== Mouse ileum, proximal colon and distal colon with and without induced intestinal inflammation [1-91 of 1470] ==

Tissue from the ileum, proximal colon and distal colon was collected from untreated mice and from mice given a treatment that induces intestinal inflammation, used as a model of inflammatory bowel disease. The study does not name the inducing agent. Whole tissue pieces were lysed, so epithelium, muscle, stroma and infiltrating immune cells all contribute.

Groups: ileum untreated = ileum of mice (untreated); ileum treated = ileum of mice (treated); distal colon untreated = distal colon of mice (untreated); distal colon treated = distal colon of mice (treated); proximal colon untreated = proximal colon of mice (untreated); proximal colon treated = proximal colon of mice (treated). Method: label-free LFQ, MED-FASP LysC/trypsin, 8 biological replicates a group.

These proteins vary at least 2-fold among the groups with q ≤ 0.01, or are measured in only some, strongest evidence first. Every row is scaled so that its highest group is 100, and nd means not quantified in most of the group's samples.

{"symbol": "Xpnpep2", "ileum untreated": 77, "ileum treated": 100, "distal colon untreated": "<1", "distal colon treated": "<1", "proximal colon untreated": "<1", "proximal colon treated": "<1"}
{"symbol": "Slc3a1", "ileum untreated": 100, "ileum treated": 97, "distal colon untreated": "<1", "distal colon treated": "<1", "proximal colon untreated": "<1", "proximal colon treated": "<1"}
{"symbol": "Mogat2", "ileum untreated": 100, "ileum treated": 77, "distal colon untreated": "<1", "distal colon treated": "<1", "proximal colon untreated": "<1", "proximal colon treated": "<1"}
{"symbol": "Ca1", "ileum untreated": "<1", "ileum treated": "<1", "distal colon untreated": 17, "distal colon treated": 15, "proximal colon untreated": 100, "proximal colon treated": 53}
{"symbol": "St6galnac6", "ileum untreated": "<1", "ileum treated": "<1", "distal colon untreated": 95, "distal colon treated": 100, "proximal colon untreated": 74, "proximal colon treated": 91}
{"symbol": "Sult1a1", "ileum untreated": "<1", "ileum treated": "<1", "distal colon untreated": 55, "distal colon treated": 43, "proximal colon untreated": 100, "proximal colon treated": 47}
{"symbol": "Mttp", "ileum untreated": 74, "ileum treated": 100, "distal colon untreated": "<1", "distal colon treated": "<1", "proximal colon untreated": "<1", "proximal colon treated": "<1"}
{"symbol": "Fut2", "ileum untreated": "<1", "ileum treated": "<1", "distal colon untreated": 26, "distal colon treated": 38, "proximal colon untreated": 82, "proximal colon treated": 100}
{"symbol": "Hkdc1", "ileum untreated": 100, "ileum treated": 52, "distal colon untreated": 1, "distal colon treated": "<1", "proximal colon untreated": 5, "proximal colon treated": 1}
{"symbol": "Mpo", "ileum untreated": 2, "ileum treated": "<1", "distal colon untreated": "<1", "distal colon treated": 100, "proximal colon untreated": "<1", "proximal colon treated": 97}
{"symbol": "Naaladl1", "ileum untreated": 88, "ileum treated": 100, "distal colon untreated": "<1", "distal colon treated": "<1", "proximal colon untreated": 2, "proximal colon treated": "<1"}
{"symbol": "Itln1", "ileum untreated": 96, "ileum treated": 100, "distal colon untreated": "<1", "distal colon treated": "<1", "proximal colon untreated": "<1", "proximal colon treated": "<1"}
{"symbol": "Ace2", "ileum untreated": 100, "ileum treated": 100, "distal colon untreated": "<1", "distal colon treated": "<1", "proximal colon untreated": "<1", "proximal colon treated": "<1"}
{"symbol": "Sis", "ileum untreated": 100, "ileum treated": 76, "distal colon untreated": "<1", "distal colon treated": "<1", "proximal colon untreated": "<1", "proximal colon treated": "<1"}
{"symbol": "B3galt5", "ileum untreated": "<1", "ileum treated": "<1", "distal colon untreated": 56, "distal colon treated": 68, "proximal colon untreated": 100, "proximal colon treated": 78}
{"symbol": "Alpi", "ileum untreated": 78, "ileum treated": 100, "distal colon untreated": "<1", "distal colon treated": "<1", "proximal colon untreated": 1, "proximal colon treated": 1}
{"symbol": "Defa20", "ileum untreated": 100, "ileum treated": 67, "distal colon untreated": 1, "distal colon treated": 1, "proximal colon untreated": "<1", "proximal colon treated": "<1"}
{"symbol": "Apob", "ileum untreated": 89, "ileum treated": 100, "distal colon untreated": 3, "distal colon treated": 7, "proximal colon untreated": "<1", "proximal colon treated": 8}
{"symbol": "Anpep", "ileum untreated": 82, "ileum treated": 100, "distal colon untreated": 3, "distal colon treated": 5, "proximal colon untreated": 3, "proximal colon treated": 3}
{"symbol": "Ces1", "ileum untreated": "<1", "ileum treated": "<1", "distal colon untreated": 2, "distal colon treated": 2, "proximal colon untreated": 100, "proximal colon treated": 28}
{"symbol": "Mgam", "ileum untreated": 100, "ileum treated": 93, "distal colon untreated": 4, "distal colon treated": 4, "proximal colon untreated": 3, "proximal colon treated": 4}
{"symbol": "Hao2", "ileum untreated": 2, "ileum treated": 2, "distal colon untreated": 100, "distal colon treated": 84, "proximal colon untreated": 66, "proximal colon treated": 67}
{"symbol": "Defa22/Defa21", "ileum untreated": 100, "ileum treated": 85, "distal colon untreated": 2, "distal colon treated": 2, "proximal colon untreated": "<1", "proximal colon treated": "<1"}
{"symbol": "Cbr2", "ileum untreated": 1, "ileum treated": "<1", "distal colon untreated": 53, "distal colon treated": 100, "proximal colon untreated": 26, "proximal colon treated": 49}
{"symbol": "Enpep", "ileum untreated": 84, "ileum treated": 100, "distal colon untreated": "<1", "distal colon treated": 2, "proximal colon untreated": 1, "proximal colon treated": 2}
{"symbol": "Chil3", "ileum untreated": 2, "ileum treated": 1, "distal colon untreated": "<1", "distal colon treated": 57, "proximal colon untreated": "<1", "proximal colon treated": 100}
{"symbol": "Dpp4", "ileum untreated": 99, "ileum treated": 100, "distal colon untreated": 2, "distal colon treated": 3, "proximal colon untreated": 1, "proximal colon treated": 1}
{"symbol": "Ca2", "ileum untreated": 4, "ileum treated": 3, "distal colon untreated": 100, "distal colon treated": 74, "proximal colon untreated": 73, "proximal colon treated": 48}
{"symbol": "Fabp6", "ileum untreated": 100, "ileum treated": 96, "distal colon untreated": "<1", "distal colon treated": 2, "proximal colon untreated": "<1", "proximal colon treated": "<1"}
{"symbol": "Lgals2", "ileum untreated": 91, "ileum treated": 100, "distal colon untreated": "<1", "distal colon treated": "<1", "proximal colon untreated": "<1", "proximal colon treated": "<1"}
{"symbol": "S100a9", "ileum untreated": 4, "ileum treated": 2, "distal colon untreated": "<1", "distal colon treated": 74, "proximal colon untreated": "<1", "proximal colon treated": 100}
{"symbol": "Cps1", "ileum untreated": 87, "ileum treated": 100, "distal colon untreated": "<1", "distal colon treated": "<1", "proximal colon untreated": 1, "proximal colon treated": "<1"}
{"symbol": "B3gnt7", "ileum untreated": 1, "ileum treated": "<1", "distal colon untreated": 100, "distal colon treated": 74, "proximal colon untreated": 24, "proximal colon treated": 18}
{"symbol": "Hmgcs2", "ileum untreated": "<1", "ileum treated": "<1", "distal colon untreated": 6, "distal colon treated": 2, "proximal colon untreated": 100, "proximal colon treated": 57}
{"symbol": "Cyp2c55", "ileum untreated": "<1", "ileum treated": "<1", "distal colon untreated": 13, "distal colon treated": 5, "proximal colon untreated": 100, "proximal colon treated": 39}
{"symbol": "Npc1l1", "ileum untreated": 100, "ileum treated": 81, "distal colon untreated": "<1", "distal colon treated": "<1", "proximal colon untreated": "<1", "proximal colon treated": "<1"}
{"symbol": "Ltf", "ileum untreated": "<1", "ileum treated": "<1", "distal colon untreated": "nd", "distal colon treated": 44, "proximal colon untreated": "<1", "proximal colon treated": 100}
{"symbol": "Fmo4", "ileum untreated": 82, "ileum treated": 100, "distal colon untreated": 19, "distal colon treated": 8, "proximal colon untreated": 4, "proximal colon treated": 3}
{"symbol": "Slc4a2", "ileum untreated": 7, "ileum treated": 3, "distal colon untreated": 23, "distal colon treated": 31, "proximal colon untreated": 100, "proximal colon treated": 75}
{"symbol": "Slc6a14", "ileum untreated": 4, "ileum treated": 4, "distal colon untreated": 87, "distal colon treated": 100, "proximal colon untreated": 84, "proximal colon treated": 93}
{"symbol": "Serpinb5", "ileum untreated": 7, "ileum treated": 4, "distal colon untreated": 100, "distal colon treated": 96, "proximal colon untreated": 83, "proximal colon treated": 82}
{"symbol": "Mep1b", "ileum untreated": 85, "ileum treated": 100, "distal colon untreated": 4, "distal colon treated": 2, "proximal colon untreated": 3, "proximal colon treated": 5}
{"symbol": "Adh1", "ileum untreated": 2, "ileum treated": 2, "distal colon untreated": 100, "distal colon treated": 78, "proximal colon untreated": 13, "proximal colon treated": 16}
{"symbol": "Slc5a1", "ileum untreated": 100, "ileum treated": 91, "distal colon untreated": 11, "distal colon treated": 6, "proximal colon untreated": 5, "proximal colon treated": 3}
{"symbol": "Sult1c2", "ileum untreated": 3, "ileum treated": 4, "distal colon untreated": 48, "distal colon treated": 47, "proximal colon untreated": 100, "proximal colon treated": 54}
{"symbol": "Tkfc", "ileum untreated": 100, "ileum treated": 94, "distal colon untreated": 7, "distal colon treated": 6, "proximal colon untreated": 12, "proximal colon treated": 8}
{"symbol": "Ugt1a6", "ileum untreated": 2, "ileum treated": 1, "distal colon untreated": 12, "distal colon treated": 9, "proximal colon untreated": 100, "proximal colon treated": 46}
{"symbol": "Acsl5", "ileum untreated": 96, "ileum treated": 100, "distal colon untreated": 8, "distal colon treated": 9, "proximal colon untreated": 8, "proximal colon treated": 9}
{"symbol": "Cobl", "ileum untreated": 81, "ileum treated": 100, "distal colon untreated": 11, "distal colon treated": 7, "proximal colon untreated": 9, "proximal colon treated": 3}
{"symbol": "Il1rn", "ileum untreated": 2, "ileum treated": 2, "distal colon untreated": 84, "distal colon treated": 100, "proximal colon untreated": 20, "proximal colon treated": 49}
{"symbol": "Lyz1", "ileum untreated": 100, "ileum treated": 98, "distal colon untreated": 2, "distal colon treated": 7, "proximal colon untreated": "<1", "proximal colon treated": 6}
{"symbol": "Aoc1", "ileum untreated": 74, "ileum treated": 100, "distal colon untreated": 17, "distal colon treated": 8, "proximal colon untreated": 10, "proximal colon treated": 6}
{"symbol": "Nos2", "ileum untreated": 100, "ileum treated": 85, "distal colon untreated": "<1", "distal colon treated": 8, "proximal colon untreated": "<1", "proximal colon treated": 7}
{"symbol": "Fbp1", "ileum untreated": 100, "ileum treated": 97, "distal colon untreated": 6, "distal colon treated": 3, "proximal colon untreated": 13, "proximal colon treated": 7}
{"symbol": "Cubn", "ileum untreated": 39, "ileum treated": 100, "distal colon untreated": 1, "distal colon treated": "<1", "proximal colon untreated": 1, "proximal colon treated": "nd"}
{"symbol": "Gna14", "ileum untreated": 2, "ileum treated": 3, "distal colon untreated": 46, "distal colon treated": 100, "proximal colon untreated": 21, "proximal colon treated": 63}
{"symbol": "Ngp", "ileum untreated": 5, "ileum treated": 3, "distal colon untreated": "<1", "distal colon treated": 70, "proximal colon untreated": "nd", "proximal colon treated": 100}
{"symbol": "Suox", "ileum untreated": 92, "ileum treated": 100, "distal colon untreated": 10, "distal colon treated": 7, "proximal colon untreated": 19, "proximal colon treated": 11}
{"symbol": "Cbr3", "ileum untreated": 8, "ileum treated": 6, "distal colon untreated": 100, "distal colon treated": 63, "proximal colon untreated": 63, "proximal colon treated": 42}
{"symbol": "Ethe1", "ileum untreated": 7, "ileum treated": 7, "distal colon untreated": 64, "distal colon treated": 58, "proximal colon untreated": 100, "proximal colon treated": 61}
{"symbol": "F13a1", "ileum untreated": 7, "ileum treated": 6, "distal colon untreated": 36, "distal colon treated": 100, "proximal colon untreated": 39, "proximal colon treated": 76}
{"symbol": "Anxa13", "ileum untreated": 85, "ileum treated": 100, "distal colon untreated": 9, "distal colon treated": 4, "proximal colon untreated": 6, "proximal colon treated": 5}
{"symbol": "Slc35a1", "ileum untreated": 9, "ileum treated": 6, "distal colon untreated": 55, "distal colon treated": 45, "proximal colon untreated": 100, "proximal colon treated": 64}
{"symbol": "St3gal6", "ileum untreated": 4, "ileum treated": 3, "distal colon untreated": 100, "distal colon treated": 60, "proximal colon untreated": 36, "proximal colon treated": 29}
{"symbol": "Slc15a1", "ileum untreated": 53, "ileum treated": 100, "distal colon untreated": 5, "distal colon treated": 3, "proximal colon untreated": "nd", "proximal colon treated": 1}
{"symbol": "Cbs", "ileum untreated": "nd", "ileum treated": "<1", "distal colon untreated": 50, "distal colon treated": 28, "proximal colon untreated": 100, "proximal colon treated": 56}
{"symbol": "Selenbp1/Selenbp2", "ileum untreated": 8, "ileum treated": 8, "distal colon untreated": 100, "distal colon treated": 65, "proximal colon untreated": 84, "proximal colon treated": 42}
{"symbol": "Satb2", "ileum untreated": 9, "ileum treated": 8, "distal colon untreated": 100, "distal colon treated": 73, "proximal colon untreated": 83, "proximal colon treated": 72}
{"symbol": "Pdzk1", "ileum untreated": 50, "ileum treated": 100, "distal colon untreated": "<1", "distal colon treated": "nd", "proximal colon untreated": "nd", "proximal colon treated": "nd"}
{"symbol": "Mpp1", "ileum untreated": 87, "ileum treated": 100, "distal colon untreated": 6, "distal colon treated": 11, "proximal colon untreated": 4, "proximal colon treated": 6}
{"symbol": "S100a16", "ileum untreated": 6, "ileum treated": 5, "distal colon untreated": 84, "distal colon treated": 100, "proximal colon untreated": 19, "proximal colon treated": 41}
{"symbol": "Slc25a15", "ileum untreated": 100, "ileum treated": 96, "distal colon untreated": 19, "distal colon treated": 11, "proximal colon untreated": 19, "proximal colon treated": 13}
{"symbol": "Rbp2", "ileum untreated": 74, "ileum treated": 100, "distal colon untreated": 7, "distal colon treated": 5, "proximal colon untreated": 2, "proximal colon treated": 1}
{"symbol": "Gne", "ileum untreated": 13, "ileum treated": 12, "distal colon untreated": 100, "distal colon treated": 72, "proximal colon untreated": 85, "proximal colon treated": 69}
{"symbol": "Higd1a", "ileum untreated": 5, "ileum treated": 4, "distal colon untreated": 33, "distal colon treated": 20, "proximal colon untreated": 100, "proximal colon treated": 49}
{"symbol": "Hsd11b2", "ileum untreated": 6, "ileum treated": 6, "distal colon untreated": 81, "distal colon treated": 100, "proximal colon untreated": 49, "proximal colon treated": 57}
{"symbol": "Otc", "ileum untreated": 88, "ileum treated": 100, "distal colon untreated": 17, "distal colon treated": 4, "proximal colon untreated": 37, "proximal colon treated": 16}
{"symbol": "Lcn2", "ileum untreated": 3, "ileum treated": 2, "distal colon untreated": 3, "distal colon treated": 55, "proximal colon untreated": 1, "proximal colon treated": 100}
{"symbol": "Gsdme", "ileum untreated": 77, "ileum treated": 100, "distal colon untreated": 12, "distal colon treated": 6, "proximal colon untreated": 30, "proximal colon treated": 17}
{"symbol": "Acsm3", "ileum untreated": 5, "ileum treated": 5, "distal colon untreated": 100, "distal colon treated": 82, "proximal colon untreated": 50, "proximal colon treated": 42}
{"symbol": "Fabp2", "ileum untreated": 74, "ileum treated": 100, "distal colon untreated": 9, "distal colon treated": 2, "proximal colon untreated": 21, "proximal colon treated": 11}
{"symbol": "Plb1", "ileum untreated": 56, "ileum treated": 100, "distal colon untreated": 2, "distal colon treated": "nd", "proximal colon untreated": "<1", "proximal colon treated": "<1"}
{"symbol": "Gpat3", "ileum untreated": 88, "ileum treated": 100, "distal colon untreated": 8, "distal colon treated": 4, "proximal colon untreated": 22, "proximal colon treated": 19}
{"symbol": "Ggh", "ileum untreated": 3, "ileum treated": 3, "distal colon untreated": 100, "distal colon treated": 89, "proximal colon untreated": 9, "proximal colon treated": 19}
{"symbol": "Thbs4", "ileum untreated": 3, "ileum treated": 2, "distal colon untreated": 100, "distal colon treated": 72, "proximal colon untreated": 9, "proximal colon treated": 12}
{"symbol": "S100a14", "ileum untreated": 3, "ileum treated": "nd", "distal colon untreated": 67, "distal colon treated": 100, "proximal colon untreated": 15, "proximal colon treated": 39}
{"symbol": "Ttc39a", "ileum untreated": 19, "ileum treated": 15, "distal colon untreated": 100, "distal colon treated": 97, "proximal colon untreated": 89, "proximal colon treated": 96}
{"symbol": "Sult2b1", "ileum untreated": 80, "ileum treated": 100, "distal colon untreated": 19, "distal colon treated": 10, "proximal colon untreated": 14, "proximal colon treated": 8}
{"symbol": "Slc51b", "ileum untreated": 90, "ileum treated": 100, "distal colon untreated": "nd", "distal colon treated": "nd", "proximal colon untreated": 5, "proximal colon treated": 3}
{"symbol": "Reep6", "ileum untreated": 95, "ileum treated": 100, "distal colon untreated": 21, "distal colon treated": 9, "proximal colon untreated": 29, "proximal colon treated": 11}
{"symbol": "S100a6", "ileum untreated": 15, "ileum treated": 9, "distal colon untreated": 100, "distal colon treated": 68, "proximal colon untreated": 55, "proximal colon treated": 44}

Small-intestinal absorptive and Paneth-cell proteins such as sucrase-isomaltase, Fabp6, Slc3a1, Mttp, Apob and alpha-defensins are confined to the ileum, while carbonic anhydrase 1, Fut2 and Hao2 mark the colon segments. Myeloperoxidase, S100a9, Chil3 and Cd14 rise in both treated colon segments but not in the treated ileum, which fits neutrophil and macrophage infiltration into an inflamed colon. Because the samples are whole tissue, part of the treatment effect reflects a change in cell composition rather than regulation within epithelial cells.